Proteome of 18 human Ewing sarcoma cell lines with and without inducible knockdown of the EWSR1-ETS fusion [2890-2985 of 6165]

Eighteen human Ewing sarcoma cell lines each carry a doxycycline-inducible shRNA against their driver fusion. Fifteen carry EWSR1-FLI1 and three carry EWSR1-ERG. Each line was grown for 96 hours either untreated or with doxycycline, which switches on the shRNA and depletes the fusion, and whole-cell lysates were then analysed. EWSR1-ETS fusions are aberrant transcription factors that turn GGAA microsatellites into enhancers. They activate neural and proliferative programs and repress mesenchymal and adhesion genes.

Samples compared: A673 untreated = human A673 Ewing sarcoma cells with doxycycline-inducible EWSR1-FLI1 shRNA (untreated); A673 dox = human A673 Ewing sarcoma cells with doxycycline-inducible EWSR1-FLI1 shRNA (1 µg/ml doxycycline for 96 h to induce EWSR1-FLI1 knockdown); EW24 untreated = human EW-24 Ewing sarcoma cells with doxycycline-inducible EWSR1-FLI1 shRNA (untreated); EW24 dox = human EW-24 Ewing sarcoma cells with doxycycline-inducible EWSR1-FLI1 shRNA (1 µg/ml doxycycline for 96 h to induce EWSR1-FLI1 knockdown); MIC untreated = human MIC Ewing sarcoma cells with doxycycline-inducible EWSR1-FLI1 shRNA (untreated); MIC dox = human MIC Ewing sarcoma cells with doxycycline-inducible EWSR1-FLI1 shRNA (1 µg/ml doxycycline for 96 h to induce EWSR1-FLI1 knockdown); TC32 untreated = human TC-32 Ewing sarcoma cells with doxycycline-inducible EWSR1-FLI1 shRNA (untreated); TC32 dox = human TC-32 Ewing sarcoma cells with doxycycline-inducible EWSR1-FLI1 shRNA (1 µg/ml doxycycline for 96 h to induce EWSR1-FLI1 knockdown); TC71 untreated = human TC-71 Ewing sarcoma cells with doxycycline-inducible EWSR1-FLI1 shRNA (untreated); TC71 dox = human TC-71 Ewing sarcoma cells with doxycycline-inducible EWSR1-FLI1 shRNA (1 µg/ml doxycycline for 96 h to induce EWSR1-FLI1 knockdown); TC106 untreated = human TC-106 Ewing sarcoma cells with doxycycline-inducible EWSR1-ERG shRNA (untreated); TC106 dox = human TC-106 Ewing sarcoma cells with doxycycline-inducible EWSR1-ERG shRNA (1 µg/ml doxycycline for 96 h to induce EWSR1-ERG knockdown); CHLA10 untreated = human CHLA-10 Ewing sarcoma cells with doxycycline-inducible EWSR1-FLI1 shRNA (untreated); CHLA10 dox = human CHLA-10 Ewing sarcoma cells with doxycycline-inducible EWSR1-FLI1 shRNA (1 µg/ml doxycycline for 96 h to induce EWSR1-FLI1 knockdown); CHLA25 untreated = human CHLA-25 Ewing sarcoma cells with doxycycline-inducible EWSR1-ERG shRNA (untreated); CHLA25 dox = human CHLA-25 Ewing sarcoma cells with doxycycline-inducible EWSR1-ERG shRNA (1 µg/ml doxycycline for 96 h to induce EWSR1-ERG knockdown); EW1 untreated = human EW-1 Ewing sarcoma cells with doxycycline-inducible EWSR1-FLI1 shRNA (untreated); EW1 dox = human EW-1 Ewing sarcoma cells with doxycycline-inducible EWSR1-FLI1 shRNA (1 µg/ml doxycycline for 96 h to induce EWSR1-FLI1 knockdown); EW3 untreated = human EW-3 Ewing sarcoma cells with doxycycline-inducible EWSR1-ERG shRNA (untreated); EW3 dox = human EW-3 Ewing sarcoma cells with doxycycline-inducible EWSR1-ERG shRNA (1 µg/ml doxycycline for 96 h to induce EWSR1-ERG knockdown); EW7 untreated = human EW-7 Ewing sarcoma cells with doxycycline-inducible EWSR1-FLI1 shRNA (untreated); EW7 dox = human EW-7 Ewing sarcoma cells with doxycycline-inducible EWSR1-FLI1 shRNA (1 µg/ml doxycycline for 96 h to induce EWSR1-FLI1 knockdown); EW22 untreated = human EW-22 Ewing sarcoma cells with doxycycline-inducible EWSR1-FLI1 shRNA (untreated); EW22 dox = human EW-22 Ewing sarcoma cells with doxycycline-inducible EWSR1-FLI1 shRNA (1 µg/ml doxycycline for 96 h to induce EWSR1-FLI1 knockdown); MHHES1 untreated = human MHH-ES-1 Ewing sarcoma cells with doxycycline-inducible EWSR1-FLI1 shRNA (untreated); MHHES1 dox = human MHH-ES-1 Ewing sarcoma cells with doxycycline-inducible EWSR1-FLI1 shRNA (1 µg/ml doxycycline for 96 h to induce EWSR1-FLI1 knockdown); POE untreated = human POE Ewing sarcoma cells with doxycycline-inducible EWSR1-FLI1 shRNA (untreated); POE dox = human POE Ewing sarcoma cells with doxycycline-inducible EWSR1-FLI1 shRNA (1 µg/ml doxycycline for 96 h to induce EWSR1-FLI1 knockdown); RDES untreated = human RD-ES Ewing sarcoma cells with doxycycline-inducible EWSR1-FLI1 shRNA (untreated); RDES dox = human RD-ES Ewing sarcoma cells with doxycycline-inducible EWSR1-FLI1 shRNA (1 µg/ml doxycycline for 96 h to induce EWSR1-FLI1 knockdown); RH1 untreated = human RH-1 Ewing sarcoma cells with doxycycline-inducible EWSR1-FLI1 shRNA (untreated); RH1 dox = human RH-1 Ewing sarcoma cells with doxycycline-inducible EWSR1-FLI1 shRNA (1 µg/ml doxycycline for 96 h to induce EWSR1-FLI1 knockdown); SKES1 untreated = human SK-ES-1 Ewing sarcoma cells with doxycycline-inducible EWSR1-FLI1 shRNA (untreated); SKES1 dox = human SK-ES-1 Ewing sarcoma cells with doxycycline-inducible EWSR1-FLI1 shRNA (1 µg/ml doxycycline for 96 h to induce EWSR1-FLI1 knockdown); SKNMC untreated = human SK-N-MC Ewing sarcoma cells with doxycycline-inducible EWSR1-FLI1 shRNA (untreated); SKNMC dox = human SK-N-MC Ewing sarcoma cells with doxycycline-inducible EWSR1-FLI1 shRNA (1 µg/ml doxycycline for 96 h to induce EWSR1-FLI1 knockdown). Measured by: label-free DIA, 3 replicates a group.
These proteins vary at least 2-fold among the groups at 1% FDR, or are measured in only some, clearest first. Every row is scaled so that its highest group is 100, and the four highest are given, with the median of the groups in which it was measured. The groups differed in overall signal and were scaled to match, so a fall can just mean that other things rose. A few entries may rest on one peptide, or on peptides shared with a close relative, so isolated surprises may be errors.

gene	protein	levels
TOR1AIP1	Torsin-1A-interacting protein 1	TC32 dox (100), TC32 untreated (87), CHLA10 dox (77), MHHES1 dox (68), median of 36 (43)
STRIP1	Striatin-interacting protein 1	TC106 dox (100), EW22 dox (91), EW22 untreated (89), TC106 untreated (89), median of 34 (60)
SELENOO	Protein adenylyltransferase SelO, mitochondrial	RH1 untreated (100), RH1 dox (92), EW22 untreated (80), CHLA10 untreated (79), median of 34 (44)
TRAPPC11	Trafficking protein particle complex subunit 11	EW22 untreated (100), EW22 dox (97), CHLA10 dox (77), CHLA10 untreated (54), median of 8 (42)
TRA2A	Transformer-2 protein homolog alpha	CHLA10 dox (100), CHLA10 untreated (89), EW24 dox (53), EW3 dox (53), median of 36 (39)
VAMP2	Vesicle-associated membrane protein 2	CHLA10 dox (100), CHLA10 untreated (97), SKNMC untreated (84), EW7 dox (83), median of 30 (44)
WDR46	WD repeat-containing protein 46	TC32 dox (100), TC32 untreated (67), TC71 untreated (66), RH1 dox (58), median of 34 (34)
MYO5B	Unconventional myosin-Vb	TC106 dox (100), TC106 untreated (93), SKNMC dox (74), SKNMC untreated (65), median of 12 (7)
XRCC1	DNA repair protein XRCC1	EW1 dox (100), SKNMC untreated (37), SKNMC dox (30), RH1 dox (26), median of 36 (17)
RAB33B	Ras-related protein Rab-33B	EW7 dox (100), RDES dox (83), RDES untreated (65), A673 dox (55), median of 28 (20)
NPM3	Nucleoplasmin-3	TC106 dox (100), MHHES1 untreated (76), MHHES1 dox (72), EW7 untreated (68), median of 36 (43)
THRAP3	Thyroid hormone receptor-associated protein 3	MHHES1 dox (100), A673 dox (78), TC32 dox (75), RDES dox (68), median of 36 (38)
MIA3	Transport and Golgi organization protein 1 homolog	TC71 dox (100), EW3 dox (87), EW1 dox (78), EW3 untreated (75), median of 36 (48)
MAGT1	Dolichyl-diphosphooligosaccharide--protein glycosyltransferase subunit MAGT1	A673 dox (100), RDES dox (89), MIC dox (89), A673 untreated (88), median of 36 (45)
MTX3	Metaxin-3	MIC untreated (100), TC32 untreated (99), MIC dox (83), TC32 dox (82), median of 34 (38)
GSTT1	Glutathione S-transferase theta-1	CHLA25 untreated (100), TC106 dox (94), TC106 untreated (63), TC71 dox (51), median of 34 (24)
GTPBP4	GTP-binding protein 4	TC71 untreated (100), EW1 untreated (91), EW1 dox (84), RDES untreated (80), median of 36 (47)
TBCEL	Tubulin-specific chaperone cofactor E-like protein	MHHES1 dox (100), A673 dox (73), A673 untreated (56), CHLA10 dox (51), median of 18 (38)
VPS11	Vacuolar protein sorting-associated protein 11 homolog	MHHES1 dox (100), MHHES1 untreated (95), SKNMC dox (93), EW3 dox (93), median of 34 (46)
ACO2	Aconitate hydratase, mitochondrial	CHLA25 dox (100), CHLA25 untreated (81), EW7 dox (58), CHLA10 dox (52), median of 36 (41)
ABCF3	ATP-binding cassette sub-family F member 3	POE untreated (100), POE dox (84), RH1 dox (81), EW1 dox (76), median of 36 (58)
MRPS17	Small ribosomal subunit protein uS17m	RH1 untreated (100), RH1 dox (96), TC71 dox (86), SKNMC untreated (83), median of 32 (33)
ANKLE2	Ankyrin repeat and LEM domain-containing protein 2	EW24 untreated (100), TC106 untreated (65), TC106 dox (62), EW24 dox (56), median of 36 (32)
LRRC59	Leucine-rich repeat-containing protein 59	TC106 untreated (100), TC71 dox (93), TC71 untreated (88), RDES dox (87), median of 36 (59)
SLK	STE20-like serine/threonine-protein kinase	SKNMC untreated (100), SKNMC dox (92), CHLA10 dox (88), EW7 untreated (87), median of 36 (52)
HMMR	Hyaluronan mediated motility receptor	TC106 untreated (100), TC106 dox (94), RDES dox (61), RDES untreated (59), median of 16 (26)
MTHFD1L	Monofunctional C1-tetrahydrofolate synthase, mitochondrial	TC71 untreated (100), TC71 dox (94), CHLA10 untreated (92), MHHES1 dox (87), median of 36 (49)
RAB8A	Ras-related protein Rab-8A	RH1 untreated (100), RH1 dox (97), SKNMC untreated (96), POE untreated (90), median of 36 (62)
PFDN6	Prefoldin subunit 6	TC106 dox (100), TC106 untreated (79), CHLA25 untreated (77), EW22 untreated (51), median of 36 (24)
EIF5	Eukaryotic translation initiation factor 5	TC71 untreated (100), TC106 untreated (99), TC106 dox (84), RDES untreated (82), median of 36 (46)
UMPS	Uridine 5'-monophosphate synthase	A673 untreated (100), SKNMC untreated (96), SKES1 untreated (94), POE untreated (83), median of 36 (57)
EZH2	Histone-lysine N-methyltransferase EZH2	RH1 untreated (100), SKNMC dox (82), RH1 dox (80), EW7 untreated (78), median of 30 (43)
PTPN9	Tyrosine-protein phosphatase non-receptor type 9	RDES dox (100), POE dox (95), POE untreated (89), EW22 untreated (56), median of 22 (41)
ACLY	ATP-citrate synthase	SKNMC untreated (100), TC32 untreated (95), TC32 dox (89), EW3 untreated (79), median of 36 (43)
DNAJB1	DnaJ homolog subfamily B member 1	EW3 dox (100), EW24 dox (75), EW3 untreated (70), CHLA10 untreated (70), median of 36 (44)
AKR1B10	Aldo-keto reductase family 1 member B10	TC32 untreated (100), MIC untreated (94), TC32 dox (35), MIC dox (34), median of 10 (22)
RAD9A	Cell cycle checkpoint control protein RAD9A	CHLA10 dox (100), SKNMC dox (95), CHLA10 untreated (91), SKNMC untreated (88), median of 20 (24)
DBNL	Drebrin-like protein	CHLA10 dox (100), CHLA10 untreated (89), SKNMC dox (84), SKNMC untreated (73), median of 36 (39)
TAF1A	TATA box-binding protein-associated factor RNA polymerase I subunit A	MHHES1 untreated (100), RDES untreated (100), RDES dox (92), MHHES1 dox (81), median of 22 (53)
CLCC1	Chloride channel CLIC-like protein 1	EW22 dox (100), EW22 untreated (99), EW24 dox (84), EW24 untreated (79), median of 36 (40)
SLC25A1	Tricarboxylate transport protein, mitochondrial	TC32 dox (100), SKNMC dox (98), CHLA25 untreated (84), TC32 untreated (83), median of 34 (55)
CHAF1B	Chromatin assembly factor 1 subunit B	RH1 untreated (100), EW1 untreated (91), MHHES1 untreated (85), RDES untreated (84), median of 36 (59)
RSF1	Remodeling and spacing factor 1	MHHES1 dox (100), MHHES1 untreated (73), EW22 dox (70), EW22 untreated (63), median of 36 (36)
USP9X	Ubiquitin carboxyl-terminal hydrolase 9X	RH1 dox (100), A673 dox (85), A673 untreated (84), RH1 untreated (83), median of 36 (47)
NRBP1	Nuclear receptor-binding protein	RDES dox (100), POE untreated (89), RDES untreated (88), POE dox (87), median of 36 (61)
KTN1	Kinectin	A673 dox (100), EW7 dox (99), A673 untreated (83), EW1 dox (81), median of 36 (52)
FAF1	FAS-associated factor 1	SKNMC untreated (100), SKNMC dox (99), CHLA25 untreated (68), CHLA25 dox (67), median of 36 (45)
ECM1	Extracellular matrix protein 1	A673 dox (100), TC106 dox (97), TC106 untreated (44), A673 untreated (23), median of 14 (15)
LAMC1	Laminin subunit gamma-1	RDES dox (100), RDES untreated (82), A673 dox (71), TC32 dox (71), median of 36 (40)
BCAS2	Pre-mRNA-splicing factor SPF27	TC71 dox (100), TC71 untreated (74), EW3 untreated (57), SKES1 dox (47), median of 18 (40)
MAK16	Protein MAK16 homolog	TC71 untreated (100), EW1 dox (86), EW1 untreated (86), TC71 dox (85), median of 36 (45)
ATAD3A	ATPase family AAA domain-containing protein 3A	SKNMC dox (100), SKNMC untreated (79), EW22 dox (78), EW22 untreated (75), median of 36 (41)
TAF5L	TAF5-like RNA polymerase II p300/CBP-associated factor-associated factor 65 kDa subunit 5L	EW3 dox (100), EW3 untreated (97), TC32 untreated (90), TC32 dox (83), median of 14 (31)
HNRNPUL1	Heterogeneous nuclear ribonucleoprotein U-like protein 1	CHLA10 dox (100), CHLA10 untreated (89), TC32 dox (64), SKNMC untreated (61), median of 36 (44)
WIPF2	WAS/WASL-interacting protein family member 2	EW24 untreated (100), EW24 dox (95), EW3 dox (94), RH1 untreated (91), median of 16 (65)
FUBP1	Far upstream element-binding protein 1	EW3 dox (100), TC32 dox (99), MHHES1 dox (99), EW22 untreated (96), median of 36 (68)
STAMBP	STAM-binding protein	A673 untreated (100), A673 dox (94), POE untreated (86), POE dox (83), median of 32 (51)
CCDC9	Coiled-coil domain-containing protein 9	A673 dox (100), A673 untreated (88), TC32 dox (87), MHHES1 dox (73), median of 24 (47)
SET	Protein SET	SKNMC untreated (100), SKES1 untreated (98), CHLA10 untreated (93), SKES1 dox (93), median of 36 (59)
AP3S2	AP-3 complex subunit sigma-2	POE untreated (100), POE dox (74), EW7 dox (67), SKES1 untreated (66), median of 14 (57)
VIPAS39	Spermatogenesis-defective protein 39 homolog	A673 dox (100), EW3 dox (100), A673 untreated (98), EW3 untreated (83), median of 22 (51)
ITGB5	Integrin beta-5	RH1 dox (100), RH1 untreated (74), RDES dox (73), EW22 dox (65), median of 26 (40)
VMP1	Vacuole membrane protein 1	TC106 untreated (100), TC106 dox (89), RDES dox (69), RDES untreated (59), median of 32 (39)
ITPR2	Inositol 1,4,5-trisphosphate-gated calcium channel ITPR2	EW1 dox (100), TC71 untreated (96), EW1 untreated (95), SKES1 untreated (82), median of 36 (54)
UBE3C	Ubiquitin-protein ligase E3C	RH1 dox (100), RH1 untreated (87), TC71 dox (81), CHLA10 untreated (79), median of 36 (53)
AP2A1	AP-2 complex subunit alpha-1	SKNMC untreated (100), CHLA25 dox (88), SKNMC dox (87), CHLA25 untreated (83), median of 36 (47)
TDRD3	Tudor domain-containing protein 3	SKNMC dox (100), SKNMC untreated (93), CHLA10 untreated (90), CHLA10 dox (81), median of 20 (50)
RTN4IP1	NAD(P)H oxidoreductase RTN4IP1, mitochondrial	RH1 untreated (100), RH1 dox (92), CHLA10 dox (89), EW1 dox (79), median of 14 (51)
PWP2	Periodic tryptophan protein 2 homolog	TC106 dox (100), EW1 untreated (93), MIC untreated (90), RH1 dox (87), median of 36 (57)
STK3	Serine/threonine-protein kinase 3	EW7 dox (100), TC106 dox (89), CHLA25 dox (87), CHLA25 untreated (80), median of 36 (43)
ARL1	ADP-ribosylation factor-like protein 1	MHHES1 dox (100), EW7 dox (94), A673 dox (91), EW1 dox (86), median of 36 (55)
NAIP	Baculoviral IAP repeat-containing protein 1	CHLA25 dox (100), CHLA25 untreated (93), EW22 dox (92), A673 dox (89), median of 36 (45)
SULT1E1	Sulfotransferase 1E1	EW22 dox (100), EW1 dox (60), TC106 dox (26), EW22 untreated (25), median of 12 (16)
HMOX2	Heme oxygenase 2	RDES dox (100), RDES untreated (83), CHLA25 dox (80), CHLA25 untreated (78), median of 36 (45)
CLIC2	Chloride intracellular channel protein 2	EW24 dox (100), EW24 untreated (98), SKNMC untreated (77), SKNMC dox (69), median of 10 (23)
L1TD1	LINE-1 type transposase domain-containing protein 1	EW3 dox (100), EW3 untreated (79), CHLA25 untreated (13), CHLA25 dox (13), median of 6 (13)
MAP7D3	MAP7 domain-containing protein 3	CHLA25 untreated (100), TC32 dox (70), CHLA25 dox (65), TC32 untreated (65), median of 10 (35)
DCUN1D1	DCN1-like protein 1	EW1 dox (100), EW1 untreated (100), EW22 dox (89), EW22 untreated (87), median of 30 (57)
ARHGAP32	Rho GTPase-activating protein 32	EW22 dox (100), EW22 untreated (94), MHHES1 dox (26), EW3 dox (18), median of 10 (15)
TINF2	TERF1-interacting nuclear factor 2	EW22 untreated (100), EW22 dox (95), CHLA25 dox (73), EW1 untreated (63), median of 36 (36)
USP10	Ubiquitin carboxyl-terminal hydrolase 10	SKNMC untreated (100), EW22 untreated (98), EW1 untreated (94), SKNMC dox (88), median of 36 (65)
ARL6IP1	ADP-ribosylation factor-like protein 6-interacting protein 1	RDES dox (100), RDES untreated (93), SKNMC untreated (91), A673 untreated (84), median of 36 (56)
TECR	Very-long-chain enoyl-CoA reductase	SKNMC dox (100), POE untreated (100), POE dox (94), SKNMC untreated (85), median of 36 (43)
MCMBP	Mini-chromosome maintenance complex-binding protein	EW7 untreated (100), MIC untreated (97), MIC dox (92), RH1 untreated (91), median of 36 (71)
UTP20	Small subunit processome component 20 homolog	TC71 untreated (100), POE untreated (86), EW24 untreated (84), EW1 untreated (77), median of 36 (52)
PEA15	Astrocytic phosphoprotein PEA-15	RDES dox (100), RDES untreated (85), TC106 dox (77), A673 dox (60), median of 28 (22)
MYL6	Myosin light polypeptide 6	TC106 dox (100), TC32 dox (77), EW7 dox (67), CHLA25 dox (65), median of 36 (33)
EDC3	Enhancer of mRNA-decapping protein 3	EW24 dox (100), EW24 untreated (96), POE untreated (86), POE dox (84), median of 36 (48)
UBE3A	Ubiquitin-protein ligase E3A	POE untreated (100), POE dox (89), EW24 untreated (82), RH1 dox (82), median of 36 (64)
TMEM123	Porimin	RDES untreated (100), RDES dox (92), A673 dox (90), A673 untreated (52), median of 22 (35)
PUS1	Pseudouridylate synthase 1 homolog	EW24 dox (100), EW24 untreated (99), EW1 dox (98), MHHES1 dox (87), median of 36 (38)
IFIT5	Interferon-induced protein with tetratricopeptide repeats 5	POE untreated (100), POE dox (94), A673 dox (83), A673 untreated (78), median of 34 (52)
NUDT2	Bis(5'-nucleosyl)-tetraphosphatase [asymmetrical]	CHLA25 untreated (100), A673 dox (92), EW22 untreated (87), CHLA25 dox (85), median of 32 (53)
TSR1	Pre-rRNA-processing protein TSR1 homolog	EW1 untreated (100), EW1 dox (85), MHHES1 untreated (82), TC71 untreated (68), median of 36 (44)
ZBTB8OS	Protein archease	MIC dox (100), MIC untreated (98), SKES1 dox (82), CHLA25 dox (81), median of 36 (41)
NT5C2	Cytosolic purine 5'-nucleotidase	CHLA25 dox (100), RDES dox (84), CHLA25 untreated (83), A673 untreated (81), median of 36 (45)